## Protein levels in mouse NIH-3T3 fibroblasts under cytotoxic stressors, SCD1 inhibition and lipid supplements [1-394 of 1973]

Mouse NIH-3T3 fibroblasts were treated for 48 h with vehicle or one of several conditions. The conditions were two cytotoxic stressors (the potassium ionophore valinomycin and myrtucommulone A, a myrtle acylphloroglucinol that triggers mitochondrial apoptosis), serum depletion, or the SCD1 inhibitor CAY10566. Some cells also received oleic acid or the phosphatidylinositol species PI(18:1/18:1) or PI(16:0/16:0), to test whether supplying monounsaturated lipids (with saturated PI(16:0/16:0) for comparison) offsets reduced de novo fatty acid synthesis. SCD1 makes monounsaturated fatty acids such as oleate from saturated precursors.

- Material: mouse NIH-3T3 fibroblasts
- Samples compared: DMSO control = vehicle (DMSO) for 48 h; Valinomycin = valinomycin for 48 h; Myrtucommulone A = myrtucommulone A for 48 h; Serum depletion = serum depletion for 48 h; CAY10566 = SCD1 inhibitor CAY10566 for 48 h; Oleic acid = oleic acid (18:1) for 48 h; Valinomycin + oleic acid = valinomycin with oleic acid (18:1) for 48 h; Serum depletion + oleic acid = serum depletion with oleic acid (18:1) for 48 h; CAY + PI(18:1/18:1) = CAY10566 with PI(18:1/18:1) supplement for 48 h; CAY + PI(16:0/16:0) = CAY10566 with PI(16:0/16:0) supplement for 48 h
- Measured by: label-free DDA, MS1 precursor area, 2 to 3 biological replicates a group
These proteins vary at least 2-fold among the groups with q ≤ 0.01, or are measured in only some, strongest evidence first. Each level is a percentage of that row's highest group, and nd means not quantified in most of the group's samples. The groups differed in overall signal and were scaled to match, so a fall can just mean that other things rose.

gene,accession,DMSO control,Valinomycin,Myrtucommulone A,Serum depletion,CAY10566,Oleic acid,Valinomycin + oleic acid,Serum depletion + oleic acid,CAY + PI(18:1/18:1),CAY + PI(16:0/16:0)
Spp1,P10923,1,<1,nd,<1,100,1,nd,nd,70,99
Spats2,Q8K1N4,30,<1,nd,12,nd,49,nd,nd,59,100
Col3a1,P08121,15,nd,<1,94,3,15,<1,100,2,3
Hmox1,P14901,2,48,100,2,3,<1,35,3,4,3
Elac2,Q80Y81,60,94,1,24,100,2,2,67,73,39
Gclm,O09172,15,35,100,7,42,9,17,2,38,49
BC005624,Q3TQI7,1,63,3,58,87,100,nd,1,59,52
Nop16,Q9CPT5,61,<1,nd,34,100,46,31,15,57,94
Ampd2,Q9DBT5,42,65,100,55,65,3,2,56,65,74
Ero1a,Q8R180,5,28,100,5,16,3,44,5,12,25
Etfa,Q99LC5,85,8,6,80,83,100,3,94,70,70
Cavin3,Q91VJ2,67,2,nd,100,28,66,3,58,40,35
Glg1,Q61543,83,nd,9,76,4,78,3,100,15,8
Meaf6,Q2VPQ9,34,68,100,4,5,5,79,4,4,4
Plin2,P43883,nd,nd,2,1,<1,57,100,99,nd,nd
Cryab,P23927,nd,100,2,<1,5,nd,32,1,3,6
Nfkb2,Q9WTK5,99,53,5,80,7,3,2,100,61,58
Acaa2,Q8BWT1,13,nd,nd,19,7,29,3,100,26,22
Col1a1,P11087,50,5,15,80,22,63,6,100,22,22
Anxa8,O35640,7,75,100,12,4,3,30,10,3,7
Arfgap1,Q9EPJ9,54,21,nd,74,83,100,nd,90,nd,1
Acadl,P51174,59,3,11,59,7,46,16,100,14,38
Mesd,Q9ERE7,16,61,100,90,4,59,29,80,15,5
Ddx52,Q8K301,70,13,nd,73,70,100,15,89,63,4
Glrx3,Q9CQM9,25,61,1,12,1,47,100,28,1,<1
Tpx2,A2APB8,37,11,nd,26,100,26,<1,14,34,28
Snx9,Q91VH2,49,4,46,72,14,47,9,100,23,30
Cd248,Q91V98,72,nd,nd,50,11,100,1,74,32,6
Larp7,Q05CL8,51,77,85,67,17,13,100,3,25,6
Efemp1,Q8BPB5,94,14,5,88,36,90,8,85,68,100
Ctnnbl1,Q9CWL8,14,6,92,7,5,8,100,11,7,9
Prune1,Q8BIW1,66,33,46,55,48,83,39,100,4,63
Asph,Q8BSY0,48,4,23,86,1,7,7,100,50,2
Steap3,Q8CI59,97,14,15,70,3,90,nd,100,63,39
Pdlim2,Q8R1G6,15,12,4,72,10,24,nd,100,5,8
Pmm2,Q9Z2M7,41,88,4,44,100,51,25,47,68,87
Ppib,P24369,71,35,4,83,80,90,74,100,80,65
Rab18,P35293,38,100,93,68,77,5,88,35,47,79
Colec12,Q8K4Q8,23,3,3,38,4,30,3,100,6,6
Mcm4,P49717,81,16,15,63,75,50,9,47,100,85
Adi1,Q99JT9,90,19,74,4,72,24,41,14,23,100
Bcap31,Q61335,66,3,27,100,nd,55,42,21,58,4
Sqstm1,Q64337,3,12,100,3,16,3,9,4,6,13
Chchd2,Q9D1L0,7,79,39,6,8,10,100,6,6,5
Slpi,P97430,2,1,100,2,18,8,1,nd,23,36
Dnmt1,P13864,100,3,14,40,46,66,nd,19,45,21
Ttn,A2ASS6,2,nd,18,14,1,nd,nd,100,1,<1
Washc1,Q8VDD8,1,2,nd,2,2,nd,nd,72,100,2
Cspg4,Q8VHY0,94,14,48,100,64,82,8,82,81,61
Eif4ebp1,Q60876,nd,nd,<1,28,30,28,21,100,nd,48
Pafah1b1,P63005,85,8,10,58,84,100,4,75,72,57
Zc3hav1,Q3UPF5,16,70,100,21,43,5,37,23,43,48
Xdh,Q00519,78,6,10,72,34,65,nd,100,71,35
Ecm1,Q61508,7,37,26,16,100,20,40,16,63,74
Rps27,Q6ZWU9,75,13,nd,61,5,100,nd,71,4,89
Phip,Q8VDD9,16,52,62,2,nd,3,100,17,14,34
Ktn1,Q61595,65,45,60,74,7,nd,100,37,53,5
Pds5a,Q6A026,16,10,100,11,nd,2,15,10,31,11
Pgm1,Q9D0F9,76,5,100,86,82,30,27,79,47,82
Psmd11,Q8BG32,66,100,77,84,78,8,44,77,73,93
Baiap2,Q8BKX1,100,18,8,84,45,92,37,75,59,56
Mvk,Q9R008,59,7,32,100,50,16,10,6,45,57
Hadha,Q8BMS1,81,19,20,88,66,65,8,100,52,56
Gsr,P47791,52,8,19,100,38,87,72,58,42,82
Gnai2,P08752,54,45,76,100,nd,69,2,81,46,64
Dhfr,P00375,37,100,9,69,55,19,67,36,67,70
Arhgap31,A6X8Z5,22,<1,100,45,nd,nd,79,nd,nd,nd
Top2a,Q01320,100,nd,nd,31,69,35,nd,4,81,93
Col1a2,Q01149,61,12,60,100,83,85,7,96,53,72
Cyp51a1,Q8K0C4,65,8,18,100,42,44,8,65,90,42
Ppp1r18,Q8BQ30,40,39,19,41,27,49,100,5,25,24
Lin7c,O88952,28,nd,78,54,100,86,77,47,3,39
Pycr2,Q922Q4,66,63,83,61,100,62,6,62,76,69
Akt1s1,Q9D1F4,7,40,100,14,18,15,34,7,12,10
Nucks1,Q80XU3,3,3,nd,100,10,5,94,4,5,9
Igfbp6,P47880,6,30,100,22,100,17,29,15,48,79
Dnttip2,Q8R2M2,17,67,100,20,37,6,79,22,28,39
Hspa14,Q99M31,69,35,nd,20,72,4,23,29,100,65
Rin1,Q921Q7,52,50,100,52,57,13,99,8,39,56
Cst3,P21460,7,20,100,6,24,6,13,11,4,16
Aldh2,P47738,78,14,17,100,32,89,10,81,51,61
Acadm,P45952,57,nd,10,100,19,19,6,91,22,20
Mki67,E9PVX6,100,13,5,34,37,63,25,16,37,28
Lnpep,Q8C129,37,45,100,31,16,13,7,85,8,44
Rrp1,P56183,59,62,8,51,100,78,3,40,15,54
Fkbp1a,P26883,61,76,9,55,6,97,85,100,60,49
Fn1,P11276,27,13,100,28,44,29,12,39,44,43
Cacybp,Q9CXW3,44,100,67,30,10,46,86,13,3,42
Pnn,O35691,29,18,nd,39,88,56,7,100,88,27
Fkbp2,P45878,73,82,90,50,10,76,18,100,30,34
Acsl3,Q9CZW4,39,nd,46,100,5,nd,nd,47,46,27
Pc,Q05920,73,31,8,100,56,99,10,61,28,71
Osbp,Q3B7Z2,4,12,58,100,15,nd,nd,89,nd,52
Map2k2,Q63932,71,80,12,71,9,nd,nd,100,93,62
Sdha,Q8K2B3,83,18,22,100,54,66,9,67,63,56
Ddah1,Q9CWS0,nd,47,94,29,61,40,100,51,7,33
Eif2s2,Q99L45,35,82,50,59,100,5,37,37,48,97
Calcoco1,Q8CGU1,10,17,100,5,21,nd,nd,35,nd,25
Me1,P06801,60,80,84,80,100,11,44,68,71,13
Cnot1,Q6ZQ08,81,100,85,74,80,94,16,12,9,88
Xrcc1,Q60596,67,32,6,50,8,100,nd,60,50,74
Raver1,Q9CW46,77,nd,4,65,34,100,21,64,62,53
Atp2b1,G5E829,77,49,61,92,9,52,24,100,61,47
Tpd52l2,Q9CYZ2,35,54,26,73,46,100,9,72,44,32
Sdad1,Q80UZ2,nd,nd,nd,nd,nd,1,nd,nd,nd,100
Pdha1,P35486,70,13,27,100,45,37,10,82,59,85
Adat3,Q6PAT0,53,89,100,82,95,6,nd,82,86,nd
Dnaja1,P63037,49,62,6,68,100,58,57,12,53,79
Map1a,Q9QYR6,48,nd,11,100,9,34,4,90,29,14
Cth,Q8VCN5,12,36,38,6,58,nd,16,nd,51,100
Acat1,Q8QZT1,74,19,35,59,40,100,14,85,38,36
Blvra,Q9CY64,100,40,8,61,22,43,57,48,76,68
Actc1,P68033,76,100,76,79,72,85,60,76,2,67
Atxn2,O70305,67,37,1,73,39,100,51,49,22,85
Csnk2b,P67871,79,100,67,65,nd,42,7,71,98,100
Cr1l,Q64735,36,38,100,31,7,35,38,19,31,44
Ldlr,P35951,6,nd,100,17,10,7,nd,18,12,9
FAM120A,Q6A0A9,64,42,21,100,23,39,8,75,54,30
Tsn,Q62348,10,13,39,82,81,59,nd,66,60,100
Ddx56,Q9D0R4,100,72,27,47,29,51,32,65,5,80
Snap29,Q9ERB0,28,18,100,23,10,58,27,27,63,63
Osbpl3,Q9DBS9,88,55,35,83,67,9,8,86,100,85
Clint1,Q99KN9,65,92,7,82,88,46,100,41,62,59
Pdcd4,Q61823,29,nd,nd,100,17,76,nd,82,25,8
Smarcc2,Q6PDG5,54,7,100,75,60,28,18,63,72,70
Gmfb,Q9CQI3,78,63,69,76,87,92,13,100,85,79
Serpinf1,P97298,7,15,58,8,55,13,21,10,50,100
Ftsj3,Q9DBE9,60,45,22,63,100,23,12,19,83,57
Rps27l,Q6ZWY3,84,89,9,46,69,94,100,71,73,76
Fkbp10,Q61576,36,7,8,29,43,100,20,62,57,43
Stxbp1,O08599,28,6,22,98,15,32,5,100,7,8
Smc2,Q8CG48,54,100,3,23,68,72,3,28,66,85
Immt,Q8CAQ8,61,22,14,71,37,48,21,100,74,85
Jmjd6,Q9ERI5,10,16,67,7,100,87,22,83,81,nd
Fam114a1,Q9D281,34,9,nd,64,39,15,nd,100,46,23
Sart3,Q9JLI8,37,16,9,85,44,49,51,100,42,97
Dnajb1,Q9QYJ3,100,15,nd,61,65,12,21,15,58,96
Calu,O35887,69,21,12,86,53,84,23,100,61,45
Ptgs1,P22437,47,nd,nd,67,17,27,5,100,41,40
Psmd13,Q9WVJ2,70,51,65,65,29,57,9,73,100,32
Purb,O35295,32,71,100,56,12,59,53,66,36,63
Atp5pf,P97450,74,16,8,95,73,100,39,81,81,73
Tns2,Q8CGB6,23,9,7,100,6,10,nd,89,nd,9
Gpt2,Q8BGT5,30,18,18,43,49,19,8,30,74,100
Lypla2,Q9WTL7,11,7,100,15,4,5,12,10,7,18
Ercc6l,Q8BHK9,nd,nd,9,22,100,15,nd,87,100,5
Tpp1,O89023,48,44,9,100,nd,51,84,63,42,29
Papss1,Q60967,79,44,38,100,61,91,10,51,57,67
Prune2,Q52KR3,26,11,20,80,48,nd,nd,62,62,100
Ppih,Q9D868,60,62,10,67,100,48,nd,57,71,44
Atp5me,Q06185,83,12,36,92,56,100,40,95,83,74
Etfb,Q9DCW4,91,16,15,71,53,99,26,100,65,54
Nucb1,Q02819,64,11,13,83,73,100,31,71,28,87
Lamc1,P02468,25,8,12,46,45,31,nd,25,59,100
Hirip3,Q8BLH7,79,43,15,44,100,49,15,12,81,71
Slirp,Q9D8T7,43,nd,27,49,100,36,10,67,66,6
Sparc,P07214,54,19,24,61,100,54,10,70,81,98
Csnk1a1,Q8BK63,95,86,nd,100,nd,12,7,90,69,59
Srp54,P14576,20,75,nd,56,45,13,84,9,82,100
Nek7,Q9ES74,91,26,11,74,23,60,31,100,65,52
Nid1,P10493,9,21,100,18,23,10,5,13,23,32
Ddx5,Q61656,81,39,28,72,95,73,15,51,85,100
Mrps34,Q9JIK9,76,nd,nd,71,nd,14,nd,100,65,9
Twf2,Q9Z0P5,79,57,60,76,41,63,11,100,68,48
Cep170,Q6A065,80,44,7,100,40,82,31,63,33,55
Xpo1,Q6P5F9,81,70,11,72,100,15,61,63,94,43
Kpna2,P52293,90,38,18,45,88,50,nd,14,100,98
Baz1b,Q9Z277,87,74,87,83,15,100,61,72,99,24
Vdac2,Q60930,67,13,98,100,34,75,11,86,58,65
Rrs1,Q9CYH6,64,75,47,54,55,31,13,33,62,100
Stk10,O55098,18,48,100,7,42,27,91,3,28,39
Col16a1,Q8BLX7,27,nd,2,100,13,39,nd,27,21,14
Ddx42,Q810A7,84,19,47,64,34,100,11,52,79,63
P4ha1,Q60715,100,27,66,89,83,89,19,83,78,72
Rrp12,Q6P5B0,32,87,12,44,55,11,100,25,59,64
Bgn,P28653,31,9,12,32,100,33,nd,97,46,70
Smn1,P97801,13,89,25,11,100,13,16,14,85,89
Echs1,Q8BH95,43,12,56,74,89,65,4,86,100,61
Tom1,O88746,39,100,80,51,nd,41,60,65,64,9
Ptma,P26350,72,63,81,60,4,100,67,71,6,83
Psmb1,O09061,70,46,50,63,50,56,9,100,55,65
Hs1bp3,Q3TC93,34,11,76,68,11,15,11,100,17,39
Aco2,Q99KI0,65,23,31,90,50,100,15,81,51,59
Gmps,Q3THK7,100,45,28,61,65,67,18,48,72,84
Sumf2,Q8BPG6,25,43,60,40,15,44,34,100,55,12
Il1rl1,P14719,nd,68,71,55,69,nd,100,nd,9,12
Polr2a,P08775,100,25,nd,53,44,33,11,51,67,45
Pdcd11,Q6NS46,69,13,79,74,23,25,25,55,87,100
Psmf1,Q8BHL8,65,21,nd,25,56,83,100,42,12,70
Nsdhl,Q9R1J0,25,nd,80,100,4,nd,nd,3,10,4
Aqp1,Q02013,23,11,9,100,nd,nd,nd,55,62,35
Fhl2,O70433,22,84,16,35,100,11,96,48,20,8
Tuba1c,P68373,90,89,100,89,99,75,8,77,97,79
Hnrnpll,Q921F4,93,63,20,100,7,nd,32,32,67,89
Rbm42,Q91V81,62,100,nd,nd,69,85,76,57,72,9
Rcn3,Q8BH97,44,19,19,70,19,71,17,100,29,15
Prdx4,O08807,37,20,34,100,33,94,15,72,43,74
Zfr,O88532,90,35,11,100,40,23,72,59,34,81
Rrp9,Q91WM3,7,42,87,26,82,36,100,39,19,34
Fbln2,P37889,47,40,100,57,11,22,16,60,49,40
Sorbs3,Q9R1Z8,37,nd,nd,100,nd,23,15,92,7,nd
Acaca,Q5SWU9,100,54,44,94,41,53,9,56,99,45
Cope,O89079,61,69,100,83,36,49,44,82,14,50
Smc1a,Q9CU62,56,85,54,35,71,14,100,58,54,77
Fh,P97807,80,57,39,100,91,51,12,91,94,75
Gramd4,Q8CB44,19,11,7,22,7,17,100,33,9,42
Letm1,Q9Z2I0,77,34,46,100,24,41,14,79,90,83
Nucb2,P81117,44,11,nd,85,42,49,21,100,30,50
Psmb7,P70195,85,14,14,85,53,9,nd,88,57,100
Wipi2,Q80W47,10,58,100,41,3,nd,45,26,16,15
Psmd12,Q9D8W5,100,83,29,75,65,25,9,70,94,40
Gtf2i,Q9ESZ8,100,nd,10,72,nd,50,nd,83,61,41
Angptl2,Q9R045,12,18,100,16,8,10,30,29,17,13
Plod1,Q9R0E2,49,9,29,100,40,82,nd,60,76,37
Srrt,Q99MR6,71,41,78,67,100,53,16,84,75,99
Rhob,P62746,7,20,100,16,9,nd,nd,11,nd,nd
Fermt2,Q8CIB5,9,11,100,35,76,11,71,78,24,nd
Col6a1,Q04857,70,37,nd,100,52,41,10,92,72,81
Epn2,Q8CHU3,18,57,100,5,nd,25,100,10,21,32
Jun,P05627,nd,9,nd,nd,100,7,nd,nd,44,41
Rrp1b,Q91YK2,11,37,50,44,10,100,18,81,93,53
Mcm3,P25206,95,28,33,69,100,65,15,70,90,100
Mcm5,P49718,100,42,19,71,85,54,32,50,77,80
Lum,P51885,4,21,100,9,15,11,59,9,nd,nd
Ugt1a6,Q64435,13,16,100,43,nd,43,nd,17,33,9
Arhgef2,Q60875,53,62,78,58,8,59,94,100,64,63
Maged1,Q9QYH6,39,nd,nd,37,8,62,100,nd,8,4
Arf3,P61205,83,nd,nd,99,19,85,100,nd,8,87
Ltbp3,Q61810,43,nd,nd,19,100,nd,nd,7,60,39
Mmp14,P53690,14,nd,40,10,20,nd,15,100,18,15
Dnm1l,Q8K1M6,51,58,33,79,90,78,14,21,100,92
Yrdc,Q3U5F4,47,100,nd,15,48,nd,65,10,94,98
Fam162a,Q9D6U8,94,31,47,98,83,100,13,77,78,78
Mfge8,P21956,28,26,60,71,27,7,15,100,46,50
Mcm7,Q61881,87,33,30,67,72,82,23,52,100,80
Dnajc8,Q6NZB0,16,56,63,74,44,100,71,13,59,21
Ddx20,Q9JJY4,nd,61,nd,nd,nd,nd,100,nd,7,3
Ndrg3,Q9QYF9,29,35,79,58,34,27,100,52,11,36
S100a13,P97352,100,14,nd,91,nd,93,nd,93,56,23
Gaa,P70699,48,26,9,100,27,71,55,83,57,35
Bag3,Q9JLV1,100,75,50,100,17,46,45,92,66,79
Pdgfra,P26618,10,31,100,25,16,29,33,34,13,13
Rpa1,Q8VEE4,17,28,nd,8,100,43,nd,26,64,45
Uba6,Q8C7R4,55,57,56,81,69,56,12,100,57,98
Swap70,Q6A028,59,41,32,47,27,21,82,11,67,100
Fen1,P39749,81,32,54,100,31,67,13,12,22,51
Uqcrb,Q9D855,58,14,38,86,100,97,16,48,67,86
Hspg2,Q05793,56,31,29,100,16,45,23,92,45,31
Nab2,Q61127,84,nd,nd,100,15,32,nd,58,47,9
Sun2,Q8BJS4,65,51,nd,55,18,30,76,100,25,9
Ethe1,Q9DCM0,27,75,16,97,89,68,61,100,55,55
Trip10,Q8CJ53,100,45,11,79,62,49,61,85,62,97
Sucla2,Q9Z2I9,45,14,18,100,52,53,17,64,23,47
Rpn2,Q9DBG6,78,63,10,94,54,70,64,100,58,69
Poglut3,G5E897,34,39,65,47,23,58,nd,100,10,38
Mrc2,Q64449,54,12,10,59,17,62,nd,100,14,16
Gorasp2,Q99JX3,44,23,12,98,86,39,23,58,77,100
Ybx3,Q9JKB3,23,78,100,39,10,37,73,7,12,34
Syne3,Q4FZC9,82,58,nd,92,63,100,8,40,41,76
Crocc,Q8CJ40,nd,48,100,4,16,8,59,4,9,16
Zc2hc1a,Q8BJH1,60,32,16,42,13,47,100,13,24,26
Pea15,Q62048,22,56,56,41,40,37,100,47,10,27
Nploc4,P60670,56,42,11,63,100,39,46,50,67,65
Nenf,Q9CQ45,76,53,24,79,14,100,57,96,16,9
Swi5,Q8K3D3,80,100,12,52,51,49,21,49,13,25
Esyt1,Q3U7R1,25,48,74,51,14,34,nd,52,100,86
Mapk3,Q63844,74,50,45,56,21,88,17,100,72,34
Aacs,Q9D2R0,41,23,100,61,57,29,18,42,55,44
Eea1,Q8BL66,12,100,31,43,17,19,60,16,44,20
Thop1,Q8C1A5,70,34,26,51,22,12,88,38,73,100
Prkar1a,Q9DBC7,98,85,100,35,61,34,18,50,53,38
Cdk6,Q64261,92,19,41,53,22,100,63,85,68,53
Smarca4,Q3TKT4,36,65,100,41,nd,1,68,nd,41,34
Snap23,O09044,46,100,12,40,38,84,36,37,21,55
Sf3b1,Q99NB9,100,45,23,84,63,75,20,85,69,76
Eif1,P48024,40,80,50,60,59,7,100,30,46,43
Rfc4,Q99J62,67,13,31,31,100,78,15,70,74,67
Lig1,P37913,100,23,34,65,62,70,19,45,80,72
Fxr1,Q61584,62,76,21,54,100,56,40,33,97,84
Lsm12,Q9D0R8,55,47,49,38,71,9,100,79,35,90
Cops7a,Q9CZ04,96,58,10,43,16,44,nd,89,100,91
Dnajb4,Q9D832,64,20,36,100,66,48,42,39,72,88
Naxe,Q8K4Z3,67,20,20,100,31,59,10,68,26,27
Gfm1,Q8K0D5,68,33,36,60,62,86,15,61,100,67
Mvp,Q9EQK5,68,26,42,67,31,63,24,100,35,27
Lman1,Q9D0F3,46,38,100,96,11,80,51,88,47,46
Ifrd1,P19182,68,75,94,63,nd,88,100,nd,6,75
Mcm2,P97310,100,35,20,70,89,73,35,36,91,73
Trmt6,Q8CE96,nd,100,17,6,nd,nd,37,nd,24,27
Pcm1,Q9R0L6,100,16,63,58,52,nd,12,69,42,99
Dcun1d1,Q9QZ73,10,77,nd,11,nd,8,12,91,73,100
Pck2,Q8BH04,75,23,38,70,94,69,26,72,99,100
Tmx3,Q8BXZ1,49,67,100,25,54,35,36,62,38,10
Prkca,P20444,94,49,72,68,18,67,52,100,49,58
Gsta4,P24472,19,44,100,19,46,13,20,19,36,26
Gstm1,P10649,69,21,39,100,31,81,27,98,37,35
Dbn1,Q9QXS6,12,33,47,53,91,22,100,44,43,37
Nudc,O35685,39,81,12,29,42,58,100,43,34,51
Actl6a,Q9Z2N8,97,46,53,66,34,32,nd,14,33,100
Sap18,O55128,94,93,70,60,95,13,100,67,87,84
Man2a1,P27046,78,39,100,86,12,56,72,99,52,70
Spcs2,Q9CYN2,41,54,78,14,9,46,100,29,6,53
Polr2k,Q63871,nd,91,89,57,9,nd,100,7,8,3
Atp6v1g1,Q9CR51,17,20,100,52,29,57,60,35,30,13
Marcks,P26645,76,28,18,53,100,94,57,22,47,73
Dlat,Q8BMF4,66,45,28,86,65,84,25,100,77,82
Mecr,Q9DCS3,13,nd,18,26,100,12,23,37,74,79
Acat2,Q8CAY6,41,21,83,73,55,25,23,51,100,66
Septin9,Q80UG5,63,30,30,100,48,62,22,99,62,37
Rrm1,P07742,100,nd,9,34,36,28,15,28,57,45
Edf1,Q9JMG1,28,100,61,38,33,35,95,21,14,18
Col5a2,Q3U962,12,nd,nd,71,nd,nd,nd,100,7,8
Prdx3,P20108,34,61,34,76,39,34,18,63,73,100
Dnajb12,Q9QYI4,nd,nd,29,3,nd,19,100,nd,nd,nd
Itpr3,P70227,40,8,54,100,10,44,nd,45,30,24
Supt6h,Q62383,19,60,73,40,12,19,100,35,29,17
Msh2,P43247,100,nd,nd,48,31,29,nd,14,79,33
Cat,P24270,45,15,100,50,77,29,31,42,66,58
Sfxn3,Q91V61,54,16,25,88,13,96,13,100,56,61
Pcolce,Q61398,100,nd,nd,82,nd,33,nd,82,12,nd
Hsd17b10,O08756,25,21,10,100,18,20,nd,71,33,49
Cox4i1,P19783,76,21,30,75,60,100,27,83,66,64
Lrpap1,P55302,47,16,nd,44,19,56,19,100,15,15
Add1,Q9QYC0,76,22,26,100,65,84,19,95,64,50
Sra1,Q80VJ2,44,100,12,27,70,74,65,42,41,41
Nhlrc2,Q8BZW8,41,90,100,53,16,29,99,44,nd,53
Irf2bp1,Q8R3Y8,76,11,12,48,90,92,100,77,85,84
Btf3,Q64152,30,78,36,45,36,32,100,13,21,35
Grn,P28798,49,21,100,45,88,42,16,42,45,57
Ctcf,Q61164,78,57,19,97,57,68,9,36,61,100
Inf2,Q0GNC1,100,41,52,80,25,52,15,86,36,31
Niban2,Q8R1F1,47,41,12,100,52,54,45,74,68,45
Chchd3,Q9CRB9,62,87,85,62,100,34,21,96,92,92
Kif4,P33174,47,31,80,78,12,85,100,76,29,82
Prdx5,P99029,85,72,18,85,42,100,94,86,75,64
Aldh3a1,P47739,3,43,100,30,nd,nd,29,25,nd,2
Klc1,O88447,63,14,100,63,40,58,nd,34,41,23
Csde1,Q91W50,86,100,19,86,36,49,100,45,50,66
Usp15,Q8R5H1,77,100,27,85,61,31,18,73,80,64
Rbm26,Q6NZN0,nd,nd,nd,5,67,19,13,nd,100,nd
Dhrs1,Q99L04,46,27,12,71,nd,46,27,100,22,49
Cstb,Q62426,45,33,22,27,11,20,43,100,34,7
Comt,O88587,71,72,77,84,15,54,54,100,61,47
Cpsf6,Q6NVF9,46,42,14,66,100,63,37,35,76,55
Cnpy2,Q9QXT0,60,61,85,76,21,80,100,92,35,32
Timm13,P62075,33,93,15,28,76,40,100,27,33,31
Dst,Q91ZU6,28,54,27,100,10,5,nd,36,30,46
Lox,P28301,92,nd,nd,28,75,100,31,10,75,33
Lemd2,Q6DVA0,4,nd,nd,44,nd,41,nd,100,nd,5
Ndrg1,Q62433,21,71,100,26,49,29,64,28,39,40
Hmga1,P17095,11,75,85,24,53,30,100,39,35,41
Cbx1,P83917,26,13,100,52,39,59,12,27,15,51
Bzw2,Q91VK1,46,44,100,29,55,16,73,19,28,53
Ppp1cc,P63087,76,83,17,58,77,91,nd,9,100,91
Ak3,Q9WTP7,74,13,nd,92,20,24,nd,100,49,62
Sin3a,Q60520,8,nd,nd,nd,8,nd,nd,100,nd,nd
Chd4,Q6PDQ2,100,28,18,76,87,79,15,80,43,57
B2m,P01887,13,63,100,44,57,43,52,59,33,27
Efl1,Q8C0D5,82,74,20,49,76,33,59,82,100,77
Dnm1,P39053,61,30,42,77,55,51,18,100,50,54
Lamtor5,Q9D1L9,68,nd,100,12,81,18,nd,90,76,nd
Ctsl,P06797,16,32,96,36,100,27,27,31,55,97
Hbs1l,Q69ZS7,53,100,42,71,nd,43,55,52,11,34
Brix1,Q9DCA5,15,nd,50,38,56,16,nd,11,100,16
Eif2b5,Q8CHW4,98,91,71,76,14,23,73,15,48,100
Preb,Q9WUQ2,8,99,48,19,nd,nd,nd,16,nd,100
Usp7,Q6A4J8,53,13,100,70,23,42,52,87,90,41
Pgp,Q8CHP8,69,46,100,87,74,74,14,24,56,60
Nap1l4,Q78ZA7,72,100,83,61,37,15,68,50,75,42
Micos13,Q8R404,23,35,86,17,59,53,100,8,32,6
Ube2o,Q6ZPJ3,76,nd,76,51,66,76,27,13,100,38
Phldb1,Q6PDH0,16,nd,nd,7,10,100,nd,24,10,23
Cox6b1,P56391,51,25,20,100,63,82,14,51,70,62
Cdh2,P15116,77,24,17,100,37,32,21,83,81,41
Hmga2,P52927,23,79,71,24,33,31,100,28,32,33
Dld,O08749,83,21,35,65,63,39,19,100,96,85
Vdac3,Q60931,29,39,66,100,15,25,29,21,41,68
Qdpr,Q8BVI4,68,17,62,62,70,56,23,38,85,100
Slc25a24,Q8BMD8,49,nd,15,100,14,29,nd,41,9,29
Pitpna,P53810,17,31,95,36,30,nd,100,33,36,22
Snrpd1,P62315,54,19,71,63,69,19,100,71,43,54
Pdgfrb,P05622,27,nd,nd,54,nd,nd,nd,100,12,8
Mmp2,P33434,nd,nd,nd,46,12,nd,nd,100,69,13
Metap1,Q8BP48,54,83,15,62,73,57,100,45,53,62
Rab3gap1,Q80UJ7,75,54,87,81,58,13,nd,100,85,63
Ephx1,Q9D379,42,13,44,75,18,23,33,100,63,23
Wdr12,Q9JJA4,14,15,100,nd,nd,8,nd,nd,10,nd
Ptgr1,Q91YR9,46,47,100,37,76,32,20,58,61,75
Ppm1g,Q61074,80,28,33,60,93,88,57,49,100,100
Timm8a1,Q9WVA2,21,74,12,45,45,44,100,52,69,64
Diaph1,O08808,91,45,44,87,66,46,22,100,15,nd
Hspbp1,Q99P31,21,39,nd,33,27,63,67,12,56,100
Vps4b,P46467,90,47,37,68,16,79,nd,88,100,73
Slc25a12,Q8BH59,69,31,54,100,81,52,11,87,58,53

Perilipin-2, a lipid-droplet coat protein, is highest in the oleic acid-supplemented groups and low or not detected elsewhere. This fits oleate being stored in lipid droplets. Heme oxygenase 1 and glutamate-cysteine ligase regulatory subunit, both oxidative-stress response proteins, peak with myrtucommulone A, while osteopontin is highest in the CAY10566-treated groups.